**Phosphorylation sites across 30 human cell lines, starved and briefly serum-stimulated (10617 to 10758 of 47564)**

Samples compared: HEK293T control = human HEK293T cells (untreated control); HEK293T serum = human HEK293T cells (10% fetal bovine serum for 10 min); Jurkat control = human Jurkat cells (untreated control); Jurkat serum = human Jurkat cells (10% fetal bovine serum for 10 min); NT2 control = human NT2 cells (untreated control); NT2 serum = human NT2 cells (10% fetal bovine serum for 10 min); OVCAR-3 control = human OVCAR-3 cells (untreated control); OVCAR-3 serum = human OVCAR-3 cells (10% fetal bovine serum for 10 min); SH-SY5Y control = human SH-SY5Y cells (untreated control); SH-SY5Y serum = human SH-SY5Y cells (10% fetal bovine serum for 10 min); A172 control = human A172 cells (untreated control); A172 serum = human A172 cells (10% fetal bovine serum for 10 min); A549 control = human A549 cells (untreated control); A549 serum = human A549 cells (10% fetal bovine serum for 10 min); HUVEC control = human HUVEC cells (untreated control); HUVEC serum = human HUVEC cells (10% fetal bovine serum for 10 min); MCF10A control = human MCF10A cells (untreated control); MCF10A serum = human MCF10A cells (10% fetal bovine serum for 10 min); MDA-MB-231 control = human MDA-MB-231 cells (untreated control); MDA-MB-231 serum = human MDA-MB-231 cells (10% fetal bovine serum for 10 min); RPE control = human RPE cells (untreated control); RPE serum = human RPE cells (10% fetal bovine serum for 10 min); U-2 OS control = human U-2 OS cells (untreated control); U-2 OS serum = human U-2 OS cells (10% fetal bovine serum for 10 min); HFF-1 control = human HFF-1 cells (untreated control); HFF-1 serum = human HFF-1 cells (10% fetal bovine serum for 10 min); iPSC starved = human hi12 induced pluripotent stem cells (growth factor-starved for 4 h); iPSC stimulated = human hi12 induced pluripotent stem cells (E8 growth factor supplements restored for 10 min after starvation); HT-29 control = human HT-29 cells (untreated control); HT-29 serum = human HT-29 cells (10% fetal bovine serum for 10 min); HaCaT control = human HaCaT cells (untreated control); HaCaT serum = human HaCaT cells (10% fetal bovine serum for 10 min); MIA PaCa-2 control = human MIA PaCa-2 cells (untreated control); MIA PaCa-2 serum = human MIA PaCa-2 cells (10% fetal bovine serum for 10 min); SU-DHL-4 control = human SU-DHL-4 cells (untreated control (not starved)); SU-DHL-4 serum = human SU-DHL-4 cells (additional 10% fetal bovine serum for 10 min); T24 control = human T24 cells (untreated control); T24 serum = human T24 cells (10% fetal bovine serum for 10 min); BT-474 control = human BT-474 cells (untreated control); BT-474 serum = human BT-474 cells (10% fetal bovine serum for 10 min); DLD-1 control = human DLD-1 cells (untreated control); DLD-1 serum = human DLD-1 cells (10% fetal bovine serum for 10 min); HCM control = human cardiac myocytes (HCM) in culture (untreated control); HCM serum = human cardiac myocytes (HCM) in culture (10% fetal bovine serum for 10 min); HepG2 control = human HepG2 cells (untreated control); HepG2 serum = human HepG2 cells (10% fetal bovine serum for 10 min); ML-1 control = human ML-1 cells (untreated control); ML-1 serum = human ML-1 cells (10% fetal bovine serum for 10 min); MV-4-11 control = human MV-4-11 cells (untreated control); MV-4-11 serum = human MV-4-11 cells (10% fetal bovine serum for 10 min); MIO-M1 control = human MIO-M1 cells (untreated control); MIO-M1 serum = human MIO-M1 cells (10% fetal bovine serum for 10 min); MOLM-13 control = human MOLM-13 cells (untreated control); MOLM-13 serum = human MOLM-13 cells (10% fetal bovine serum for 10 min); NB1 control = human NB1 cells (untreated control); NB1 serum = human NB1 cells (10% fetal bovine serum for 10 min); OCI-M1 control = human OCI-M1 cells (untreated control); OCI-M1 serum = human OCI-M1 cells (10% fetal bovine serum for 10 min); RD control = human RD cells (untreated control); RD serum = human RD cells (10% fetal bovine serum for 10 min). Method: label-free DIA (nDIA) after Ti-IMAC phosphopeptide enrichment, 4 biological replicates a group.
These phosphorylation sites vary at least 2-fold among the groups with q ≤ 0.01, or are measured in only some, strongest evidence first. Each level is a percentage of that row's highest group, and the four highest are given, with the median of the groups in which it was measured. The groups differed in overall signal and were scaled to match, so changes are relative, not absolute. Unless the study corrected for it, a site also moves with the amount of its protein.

TYW3 S25 (tRNA wybutosine-synthesizing protein 3 homolog) [Q6IPR3]: MCF10A serum (100), MCF10A control (98), MOLM-13 control (50), MDA-MB-231 control (44), median of 44 (6); MAP3K20 S557 (Mitogen-activated protein kinase kinase kinase 20) [Q9NYL2]: MCF10A control (100), MCF10A serum (94), A549 control (45), DLD-1 control (39), median of 42 (11); EIF5B S438 (Eukaryotic translation initiation factor 5B) [O60841]: SU-DHL-4 control (100), SU-DHL-4 serum (73), HCM control (65), HepG2 control (64), median of 60 (18); CEP95 S243 (Centrosomal protein of 95 kDa) [Q96GE4]: HEK293T serum (100), OVCAR-3 control (79), iPSC starved (79), iPSC stimulated (70), median of 60 (23); ARHGAP21 S924 (Rho GTPase-activating protein 21) [Q5T5U3]: HaCaT serum (100), HCM serum (96), T24 serum (90), MCF10A control (55), median of 54 (10); ASMTL S21 (Probable bifunctional dTTP/UTP pyrophosphatase/methyltransferase protein) [O95671]: MIA PaCa-2 serum (100), MIA PaCa-2 control (69), MIO-M1 serum (33), HUVEC control (32), median of 58 (19); HOMER3 T243 (Homer protein homolog 3) [Q9NSC5]: HUVEC serum (100), HUVEC control (83), NB1 serum (73), NB1 control (70), median of 42 (13); ZCCHC8 S597 (Zinc finger CCHC domain-containing protein 8) [Q6NZY4]: Jurkat serum (100), SU-DHL-4 serum (85), Jurkat control (84), SU-DHL-4 control (73), median of 40 (20); TMEM131 S1863 (Transmembrane protein 131) [Q92545]: HFF-1 serum (100), HCM serum (85), RPE serum (59), ML-1 serum (54), median of 60 (17); TPD52L1 S174 (Tumor protein D53) [Q16890]: HT-29 serum (100), HT-29 control (97), HaCaT serum (36), BT-474 control (34), median of 30 (11); DDI2 S128 (Protein DDI1 homolog 2) [Q5TDH0]: OVCAR-3 control (100), OVCAR-3 serum (99), Jurkat control (82), Jurkat serum (76), median of 60 (18).
VCL S816 (Vinculin) [P18206]: RPE control (100), iPSC starved (62), MIO-M1 control (57), DLD-1 control (56), median of 42 (24); SNRPA1 T180 (U2 small nuclear ribonucleoprotein A') [P09661]: HFF-1 serum (100), RPE serum (50), T24 serum (36), U-2 OS serum (20), median of 42 (2); ARHGDIA S148 (Rho GDP-dissociation inhibitor 1) [P52565]: MIO-M1 control (100), HFF-1 control (96), RPE control (91), A172 control (87), median of 58 (26); ATAD2B S1338 (ATPase family AAA domain-containing protein 2B) [Q9ULI0]: NT2 control (100), Jurkat control (89), HEK293T control (80), SH-SY5Y control (68), median of 34 (21); MAP3K1 S1043 (Mitogen-activated protein kinase kinase kinase 1) [Q13233]: NB1 control (100), NB1 serum (68), HepG2 serum (35), HepG2 control (31), median of 48 (5); FAAP20 S137 (Fanconi anemia core complex-associated protein 20) [Q6NZ36]: HEK293T control (100), HT-29 control (54), HEK293T serum (49), MIO-M1 serum (36), median of 52 (7); SLC44A2 T14 (Choline transporter-like protein 2) [Q8IWA5]: A172 control (100), DLD-1 control (90), BT-474 control (84), A172 serum (77), median of 28 (19); ATF7IP2 S416 (Activating transcription factor 7-interacting protein 2) [Q5U623]: OCI-M1 serum (100), OCI-M1 control (84), HepG2 serum (37), MV-4-11 serum (35), median of 22 (23); TPPP S18 (Tubulin polymerization-promoting protein) [O94811]: NB1 control (100), NB1 serum (84), HT-29 serum (76), HT-29 control (74), median of 46 (7); ARHGEF11 T1462 (Rho guanine nucleotide exchange factor 11) [O15085]: HCM serum (100), NB1 serum (87), RPE serum (64), MCF10A serum (63), median of 50 (13); OSBPL5 S44 (Oxysterol-binding protein-related protein 5) [Q9H0X9]: MV-4-11 serum (100), MV-4-11 control (81), MOLM-13 control (64), MOLM-13 serum (63), median of 44 (15).
HMGN5 S20 (High mobility group nucleosome-binding domain-containing protein 5) [P82970]: HEK293T control (100), HEK293T serum (91), iPSC starved (46), iPSC stimulated (34), median of 28 (8); GIGYF1 S28 (GRB10-interacting GYF protein 1) [O75420]: HFF-1 serum (100), iPSC stimulated (61), iPSC starved (45), OVCAR-3 serum (44), median of 58 (15); CHMP4B S223 (Charged multivesicular body protein 4b) [Q9H444]: T24 serum (100), A172 serum (57), A172 control (33), Jurkat serum (33), median of 38 (8); TOMM22 S15 (Mitochondrial import receptor subunit TOM22 homolog) [Q9NS69]: HepG2 control (100), HepG2 serum (92), NB1 control (77), NB1 serum (71), median of 60 (25); SON T959 (Protein SON) [P18583]: HepG2 serum (100), HepG2 control (94), MOLM-13 serum (83), MOLM-13 control (83), median of 52 (44); ANK3 S39 (Ankyrin-3) [Q12955]: MCF10A control (100), HaCaT serum (70), MCF10A serum (65), HaCaT control (61), median of 20 (9); CNKSR1 S314 (Connector enhancer of kinase suppressor of ras 1) [Q969H4]: HT-29 control (100), HT-29 serum (100), HaCaT serum (55), MCF10A control (36), median of 20 (18); MYLK S1773 (Myosin light chain kinase, smooth muscle) [Q15746]: MIO-M1 serum (100), HFF-1 control (78), HFF-1 serum (74), RPE serum (47), median of 16 (2); AHNAK2 S4634 (Protein AHNAK2) [Q8IVF2]: MCF10A serum (100), MIO-M1 serum (45), RPE serum (43), A549 serum (38), median of 30 (8); PURA S256 (Transcriptional activator protein Pur-alpha) [Q00577]: MCF10A control (100), MCF10A serum (83), ML-1 control (69), ML-1 serum (64), median of 54 (10); SQSTM1 T269 (Sequestosome-1) [Q13501]: A172 control (100), A172 serum (84), MIO-M1 control (79), HCM control (76), median of 60 (18).
ZNF217 S662 (Zinc finger protein 217) [O75362]: BT-474 control (100), NT2 control (87), MV-4-11 serum (84), BT-474 serum (84), median of 50 (20); CLASP2 S360 (CLIP-associating protein 2) [O75122]: MV-4-11 control (100), SH-SY5Y control (88), SH-SY5Y serum (86), MV-4-11 serum (85), median of 60 (18); CCDC61 S458 (Centrosomal protein CCDC61) [Q9Y6R9]: MV-4-11 serum (100), MV-4-11 control (100), MOLM-13 control (69), OCI-M1 control (63), median of 32 (32); RRM2 T33 (Ribonucleoside-diphosphate reductase subunit M2) [P31350]: T24 control (100), MIA PaCa-2 control (61), DLD-1 control (59), A549 control (57), median of 58 (37); MAP7D1 T21 (MAP7 domain-containing protein 1) [Q3KQU3]: MIO-M1 control (100), MIO-M1 serum (93), A172 control (78), A172 serum (70), median of 60 (21); NCOR1 S918 (Nuclear receptor corepressor 1) [O75376]: MOLM-13 serum (100), MOLM-13 control (74), MV-4-11 control (73), MV-4-11 serum (67), median of 58 (26); PXN S106 (Paxillin) [P49023]: HCM serum (100), MCF10A serum (94), T24 serum (84), MCF10A control (62), median of 58 (22); TRAK1 S200 (Trafficking kinesin-binding protein 1) [Q9UPV9]: SU-DHL-4 control (100), SU-DHL-4 serum (81), HFF-1 serum (69), NB1 serum (49), median of 58 (9); ATN1 S34 (Atrophin-1) [P54259]: MIA PaCa-2 serum (100), MIA PaCa-2 control (95), NT2 control (88), T24 control (76), median of 60 (33); MYLK S1759 (Myosin light chain kinase, smooth muscle) [Q15746]: RPE serum (100), HFF-1 serum (84), MIO-M1 serum (71), RPE control (57), median of 14 (22); CRTC2 T501 (CREB-regulated transcription coactivator 2) [Q53ET0]: HEK293T control (100), HEK293T serum (92), OVCAR-3 control (90), OVCAR-3 serum (82), median of 36 (16).
KDM6A S761 (Lysine-specific demethylase 6A) [O15550]: MCF10A control (100), BT-474 control (93), BT-474 serum (92), SU-DHL-4 serum (90), median of 54 (32); PRCC S114 (Proline-rich protein PRCC) [Q92733]: MCF10A serum (100), HaCaT serum (60), RPE serum (50), NB1 serum (49), median of 60 (17); ADCY6 S576 (Adenylate cyclase type 6) [O43306]: HFF-1 serum (100), HFF-1 control (95), RPE control (62), HCM serum (58), median of 54 (24); CDCA3 T76 (Cell division cycle-associated protein 3) [Q99618]: NT2 control (100), NT2 serum (87), MDA-MB-231 control (72), iPSC starved (72), median of 48 (24); ZC2HC1A T244 (Zinc finger C2HC domain-containing protein 1A) [Q96GY0]: RD serum (100), RD control (94), NB1 serum (92), NB1 control (90), median of 56 (29); MTCL2 S1558 (Microtubule cross-linking factor 2) [O94964]: T24 serum (100), MIO-M1 serum (96), T24 control (91), RPE serum (77), median of 54 (24); STAT5A S521 (Signal transducer and activator of transcription 5A) [P42229]: HT-29 control (100), OVCAR-3 control (81), OVCAR-3 serum (56), HT-29 serum (56), median of 14 (19); SH3BP1 S175 (SH3 domain-binding protein 1) [Q9Y3L3]: HaCaT control (100), HaCaT serum (77), SU-DHL-4 control (76), SU-DHL-4 serum (60), median of 58 (15); ZC3HAV1 S302 (Zinc finger CCCH-type antiviral protein 1) [Q7Z2W4]: RD serum (100), RD control (91), HCM control (75), HCM serum (55), median of 60 (17); CNK3/IPCEF1 S325 (CNK3/IPCEF1 fusion protein) [G9CGD6]: MCF10A serum (100), MCF10A control (92), HepG2 control (52), OCI-M1 control (44), median of 46 (9); KAT6A S941 (Histone acetyltransferase KAT6A) [Q92794]: OCI-M1 serum (100), SU-DHL-4 serum (93), MCF10A serum (80), OCI-M1 control (70), median of 60 (15).
MKI67 S1679 (Proliferation marker protein Ki-67) [P46013]: HaCaT control (100), NT2 control (64), HaCaT serum (54), OVCAR-3 control (40), median of 34 (8); ANKLE2 S259 (Ankyrin repeat and LEM domain-containing protein 2) [Q86XL3]: BT-474 control (100), MIO-M1 control (97), BT-474 serum (94), Jurkat control (92), median of 36 (23); PPP4R2 S364 (Serine/threonine-protein phosphatase 4 regulatory subunit 2) [Q9NY27]: Jurkat serum (100), Jurkat control (90), MOLM-13 control (68), MOLM-13 serum (63), median of 52 (18); ELFN2 S472 (Protein phosphatase 1 regulatory subunit 29) [Q5R3F8]: ML-1 serum (100), RPE serum (50), U-2 OS serum (41), T24 control (33), median of 30 (6); NOPCHAP1 S123 (NOP protein chaperone 1) [Q8N5I9]: iPSC starved (100), Jurkat serum (75), iPSC stimulated (55), Jurkat control (45), median of 38 (4); TNS1 S908 (Tensin-1) [Q9HBL0]: RPE serum (100), RPE control (97), HUVEC control (63), HFF-1 serum (61), median of 20 (9); OSBP S386 (Oxysterol-binding protein 1) [P22059]: Jurkat control (100), Jurkat serum (73), BT-474 serum (18), BT-474 control (17), median of 32 (5); ANAPC1 S522 (Anaphase-promoting complex subunit 1) [Q9H1A4]: iPSC stimulated (100), iPSC starved (50), NT2 control (33), BT-474 control (21), median of 48 (7); SSH2 T779 (Protein phosphatase Slingshot homolog 2) [Q76I76]: OCI-M1 serum (100), OCI-M1 control (88), SU-DHL-4 serum (38), NB1 control (35), median of 36 (4); U2SURP S479 (U2 snRNP-associated SURP motif-containing protein) [O15042]: A549 control (100), iPSC starved (99), OCI-M1 control (98), OCI-M1 serum (98), median of 50 (58); RBMS2 S106 (RNA-binding motif, single-stranded-interacting protein 2) [Q15434]: MDA-MB-231 serum (100), MDA-MB-231 control (84), OVCAR-3 control (56), OVCAR-3 serum (54), median of 50 (20).
PKN1 S608 (Serine/threonine-protein kinase N1) [Q16512]: MOLM-13 serum (100), MOLM-13 control (88), OCI-M1 serum (75), HUVEC control (71), median of 32 (23); EPN3 T495 (Epsin-3) [Q9H201]: BT-474 control (100), BT-474 serum (83), MCF10A control (34), HaCaT control (33), median of 14 (19); PTPN3 S425 (Tyrosine-protein phosphatase non-receptor type 3) [P26045]: MCF10A control (100), HaCaT control (82), MCF10A serum (75), HaCaT serum (60), median of 48 (20); DIP2A S94 (Disco-interacting protein 2 homolog A) [Q14689]: HFF-1 control (100), HCM serum (96), HCM control (82), HFF-1 serum (80), median of 58 (7); CLCC1 S438 (Chloride channel CLIC-like protein 1) [Q96S66]: HCM serum (100), HFF-1 serum (79), ML-1 serum (75), MIO-M1 serum (66), median of 60 (24); MKI67 T2203 (Proliferation marker protein Ki-67) [P46013]: DLD-1 control (100), DLD-1 serum (99), HaCaT control (60), T24 control (56), median of 56 (24); BCL6 S333 (B-cell lymphoma 6 protein) [P41182]: SU-DHL-4 control (100), SU-DHL-4 serum (92), HepG2 control (66), HepG2 serum (60), median of 56 (7); ATXN7L1 S38 (Ataxin-7-like protein 1) [Q9ULK2]: HFF-1 control (100), HEK293T control (100), BT-474 serum (96), HEK293T serum (91), median of 52 (16); ARVCF S864 (Splicing regulator ARVCF) [O00192]: NB1 serum (100), NB1 control (85), U-2 OS serum (21), iPSC stimulated (14), median of 32 (3); KIF4A S1225 (Chromosome-associated kinesin KIF4A) [O95239]: U-2 OS serum (100), U-2 OS control (80), NT2 serum (51), MDA-MB-231 serum (41), median of 50 (14); ANAPC5 T232 (Anaphase-promoting complex subunit 5) [Q9UJX4]: HepG2 serum (100), HepG2 control (91), MDA-MB-231 serum (63), RD serum (58), median of 54 (21).
SNX27 S51 (Sorting nexin-27) [Q96L92]: NB1 serum (100), NB1 control (100), NT2 control (78), NT2 serum (67), median of 56 (7); TPD52L1 S149 (Tumor protein D53) [Q16890]: OVCAR-3 control (100), BT-474 control (87), ML-1 control (76), DLD-1 control (63), median of 30 (14); MAP2K4 S394 (Dual specificity mitogen-activated protein kinase kinase 4) [P45985]: MDA-MB-231 serum (100), A172 serum (85), MDA-MB-231 control (84), HUVEC serum (79), median of 50 (34); PHLDB2 S415 (Pleckstrin homology-like domain family B member 2) [Q86SQ0]: RD control (100), MDA-MB-231 control (94), RD serum (92), HCM control (89), median of 46 (38); PCM1 S977 (Pericentriolar material 1 protein) [Q15154]: T24 control (100), T24 serum (71), NT2 serum (71), NT2 control (70), median of 58 (22); GEMIN5 S48 (Gem-associated protein 5) [Q8TEQ6]: MIA PaCa-2 control (100), SU-DHL-4 control (96), SU-DHL-4 serum (84), DLD-1 control (81), median of 36 (27); Mgu S245 (Uroporphyrinogen-III synthase) [P10746]: RPE control (100), RPE serum (69), HCM control (58), ML-1 control (56), median of 36 (16); KNL1 S956 (Outer kinetochore KNL1 complex subunit KNL1) [Q8NG31]: Jurkat serum (100), Jurkat control (97), NB1 serum (82), NB1 control (79), median of 54 (19); NCAPH T49 (Condensin complex subunit 2) [Q15003]: U-2 OS serum (100), MDA-MB-231 serum (97), U-2 OS control (87), MOLM-13 serum (72), median of 60 (27); RIF1 S1688 (Telomere-associated protein RIF1) [Q5UIP0]: OCI-M1 control (100), MOLM-13 control (97), NT2 control (97), MIO-M1 serum (93), median of 60 (46); ANKRD11 S1983 (Ankyrin repeat domain-containing protein 11) [Q6UB99]: SH-SY5Y serum (100), MIO-M1 control (86), HT-29 serum (82), HUVEC control (78), median of 48 (21).
DENND2B S30 (DENN domain-containing protein 2B) [P78524]: A172 serum (100), A172 control (79), OVCAR-3 control (77), MIO-M1 control (46), median of 44 (5); ZNF397 S211 (Zinc finger protein 397) [Q8NF99]: BT-474 serum (100), iPSC stimulated (83), BT-474 control (79), SH-SY5Y control (71), median of 34 (12); ATP2B4 S328 (Plasma membrane calcium-transporting ATPase 4) [P23634]: HFF-1 control (100), Jurkat serum (87), HFF-1 serum (73), A172 serum (73), median of 42 (16); RAB11FIP5 S553 (Rab11 family-interacting protein 5) [Q9BXF6]: MIO-M1 serum (100), HFF-1 serum (90), U-2 OS serum (65), A549 serum (60), median of 26 (10); MKI67 T1476 (Proliferation marker protein Ki-67) [P46013]: DLD-1 serum (100), DLD-1 control (93), HaCaT serum (51), OCI-M1 control (49), median of 56 (20); PDLIM7 T161 (PDZ and LIM domain protein 7) [Q9NR12]: HFF-1 control (100), HFF-1 serum (64), MIO-M1 control (44), RPE control (41), median of 28 (6); CDK18 S14 (Cyclin-dependent kinase 18) [Q07002]: MCF10A control (100), A172 control (94), ML-1 serum (91), ML-1 control (89), median of 44 (19); NOP2 S58 (28S rRNA (cytosine(4447)-C(5))-methyltransferase) [P46087]: T24 serum (100), HaCaT serum (82), HCM serum (62), BT-474 serum (59), median of 60 (16); SLX9 T138 (Ribosome biogenesis protein SLX9 homolog) [Q9NSI2]: HCM serum (100), MIO-M1 serum (95), MDA-MB-231 serum (55), MIA PaCa-2 serum (50), median of 54 (10); PIP4P2 S134 (Type 2 phosphatidylinositol 4,5-bisphosphate 4-phosphatase) [Q8N4L2]: HCM control (100), HCM serum (84), MIO-M1 control (70), iPSC stimulated (55), median of 40 (14); PARD3 S962 (Partitioning defective 3 homolog) [Q8TEW0]: RPE serum (100), ML-1 serum (95), MDA-MB-231 serum (78), U-2 OS serum (58), median of 48 (18).
TRIM37 S461 (E3 ubiquitin-protein ligase TRIM37) [O94972]: A172 serum (100), BT-474 control (93), A172 control (64), iPSC stimulated (63), median of 36 (10); CHST12 S96 (Carbohydrate sulfotransferase 12) [Q9NRB3]: HFF-1 control (100), HCM control (92), HCM serum (80), HepG2 control (68), median of 24 (33); MAP7D1 S232 (MAP7 domain-containing protein 1) [Q3KQU3]: HCM serum (100), RPE serum (55), ML-1 serum (50), MIO-M1 serum (47), median of 58 (10); TNKS1BP1 S77 (182 kDa tankyrase-1-binding protein) [Q9C0C2]: iPSC stimulated (100), iPSC starved (90), OVCAR-3 control (81), HaCaT serum (60), median of 32 (8); ITPRID2 T1156 (Protein ITPRID2) [P28290]: HT-29 control (100), A172 control (92), HT-29 serum (83), A549 control (81), median of 48 (12); RPL22 T62 (Large ribosomal subunit protein eL22) [P35268]: HCM control (100), HCM serum (84), ML-1 control (50), ML-1 serum (40), median of 36 (8); AKAP13 S1906 (A-kinase anchor protein 13) [Q12802]: ML-1 control (100), HFF-1 control (92), HUVEC control (85), ML-1 serum (77), median of 58 (35); BRSK1 S508 (Serine/threonine-protein kinase BRSK1) [Q8TDC3]: SH-SY5Y control (100), SH-SY5Y serum (98), NB1 serum (49), NB1 control (42), median of 34 (10); ANKLE2 S512 (Ankyrin repeat and LEM domain-containing protein 2) [Q86XL3]: BT-474 serum (100), BT-474 control (92), T24 control (92), MIO-M1 control (88), median of 58 (43); RIF1 S2465 (Telomere-associated protein RIF1) [Q5UIP0]: OCI-M1 control (100), iPSC stimulated (92), OCI-M1 serum (91), iPSC starved (90), median of 58 (18); SHANK2 T940 (SH3 and multiple ankyrin repeat domains protein 2) [Q9UPX8]: BT-474 control (100), BT-474 serum (44), NB1 control (33), NT2 control (32), median of 20 (6).
DCTN1 S1153 (Dynactin subunit 1) [Q14203]: MCF10A control (100), MCF10A serum (88), MOLM-13 serum (48), ML-1 control (46), median of 40 (16); CDC42EP1 S19 (Cdc42 effector protein 1) [Q00587]: RPE serum (100), RPE control (100), MIO-M1 serum (84), MIO-M1 control (82), median of 48 (10); ASPM S1103 (Abnormal spindle-like microcephaly-associated protein) [Q8IZT6]: iPSC stimulated (100), iPSC starved (90), BT-474 serum (82), A172 serum (80), median of 56 (31); RAI14 S300 (Ankycorbin) [Q9P0K7]: RPE serum (100), HCM serum (97), A549 serum (68), ML-1 serum (59), median of 46 (14); CDC42EP1 S77 (Cdc42 effector protein 1) [Q00587]: RPE control (100), HFF-1 control (79), HUVEC control (76), RPE serum (72), median of 44 (11); APRT S66 (Adenine phosphoribosyltransferase) [P07741]: HUVEC serum (100), HepG2 serum (95), MV-4-11 serum (93), HCM control (90), median of 56 (14); RNF14 S348 (E3 ubiquitin-protein ligase RNF14) [Q9UBS8]: MIO-M1 control (100), MIO-M1 serum (83), ML-1 control (74), ML-1 serum (60), median of 52 (17); COASY S183 (Bifunctional coenzyme A synthase) [Q13057]: HaCaT serum (100), HaCaT control (95), MIA PaCa-2 serum (73), HepG2 control (61), median of 60 (14); SIPA1 S55 (Signal-induced proliferation-associated protein 1) [Q96FS4]: HUVEC serum (100), SU-DHL-4 serum (88), SU-DHL-4 control (87), MV-4-11 control (85), median of 58 (25); VCL S434 (Vinculin) [P18206]: HFF-1 control (100), HFF-1 serum (95), HUVEC control (81), HCM control (71), median of 48 (19); CEP170 S446 (Centrosomal protein of 170 kDa) [Q5SW79]: HCM control (100), HCM serum (76), HUVEC serum (65), HEK293T control (59), median of 60 (15).
ARHGAP12 S201 (Rho GTPase-activating protein 12) [Q8IWW6]: T24 serum (100), MIA PaCa-2 control (88), HaCaT control (81), MIA PaCa-2 serum (72), median of 60 (14); STYX S184 (Serine/threonine/tyrosine-interacting protein) [Q8WUJ0]: iPSC stimulated (100), iPSC starved (99), Jurkat serum (61), OVCAR-3 serum (54), median of 44 (26); KIAA1671 S508 (Uncharacterized protein KIAA1671) [Q9BY89]: MCF10A control (100), MCF10A serum (99), HUVEC control (88), HUVEC serum (79), median of 50 (25); ARHGEF16 S6 (Rho guanine nucleotide exchange factor 16) [Q5VV41]: OVCAR-3 control (100), HT-29 control (88), HT-29 serum (86), OVCAR-3 serum (51), median of 22 (2); RPP38 S253 (Ribonuclease P protein subunit p38) [P78345]: HT-29 control (100), HT-29 serum (71), HEK293T control (60), HFF-1 serum (33), median of 42 (13); DPYD S905 (Dihydropyrimidine dehydrogenase [NADP(+)]) [Q12882]: MIA PaCa-2 serum (100), T24 control (88), MV-4-11 serum (76), RPE serum (75), median of 46 (15); RBM12 S424 (RNA-binding protein 12) [Q9NTZ6]: HepG2 serum (100), RD control (87), HepG2 control (84), MV-4-11 serum (75), median of 60 (24); RBM15 S208 (RNA-binding protein 15) [Q96T37]: OCI-M1 control (100), SU-DHL-4 control (79), OCI-M1 serum (73), SU-DHL-4 serum (68), median of 42 (5); DSC2 S868 (Desmocollin-2) [Q02487]: HaCaT control (100), HT-29 serum (98), HT-29 control (97), MCF10A control (55), median of 16 (12); PGLS S49 (6-phosphogluconolactonase) [O95336]: HFF-1 control (100), HFF-1 serum (75), HCM control (68), HCM serum (53), median of 60 (14); APBB2 S229 (Amyloid beta precursor protein binding family B member 2) [Q92870]: HUVEC control (100), HUVEC serum (97), A172 serum (49), A172 control (46), median of 48 (8).
SEC16A S1223 (Protein transport protein Sec16A) [O15027]: HaCaT control (100), BT-474 control (89), BT-474 serum (80), HaCaT serum (79), median of 46 (12); OSBPL3 S304 (Oxysterol-binding protein-related protein 3) [Q9H4L5]: HFF-1 serum (100), HFF-1 control (97), MCF10A control (65), MIA PaCa-2 serum (52), median of 58 (21); TBCEL S41 (Tubulin-specific chaperone cofactor E-like protein) [Q5QJ74]: NB1 serum (100), MDA-MB-231 control (99), MIO-M1 serum (97), MIO-M1 control (96), median of 58 (40); BIN1 S303 (Myc box-dependent-interacting protein 1) [O00499]: HFF-1 control (100), RD control (84), RD serum (80), RPE control (73), median of 48 (16); CTNND1 T611 (Catenin delta-1) [O60716]: HUVEC control (100), MIO-M1 serum (98), HUVEC serum (77), MIO-M1 control (76), median of 30 (27); TBC1D5 S730 (TBC1 domain family member 5) [Q92609]: HFF-1 serum (100), MDA-MB-231 serum (78), HCM control (75), MIO-M1 serum (71), median of 54 (18); PLRG1 S119 (Pleiotropic regulator 1) [O43660]: OCI-M1 serum (100), OCI-M1 control (75), DLD-1 serum (55), HT-29 control (54), median of 52 (13); SLX4 S467 (Structure-specific endonuclease subunit SLX4) [Q8IY92]: SU-DHL-4 control (100), SU-DHL-4 serum (89), MV-4-11 serum (64), MV-4-11 control (61), median of 60 (10); MED1 T1032 (Mediator of RNA polymerase II transcription subunit 1) [Q15648]: HEK293T control (100), HaCaT control (95), HaCaT serum (93), BT-474 control (91), median of 38 (45); CBFA2T3 S459 (Protein CBFA2T3) [O75081]: OCI-M1 serum (100), OCI-M1 control (89), MV-4-11 serum (64), MV-4-11 control (56), median of 16 (10).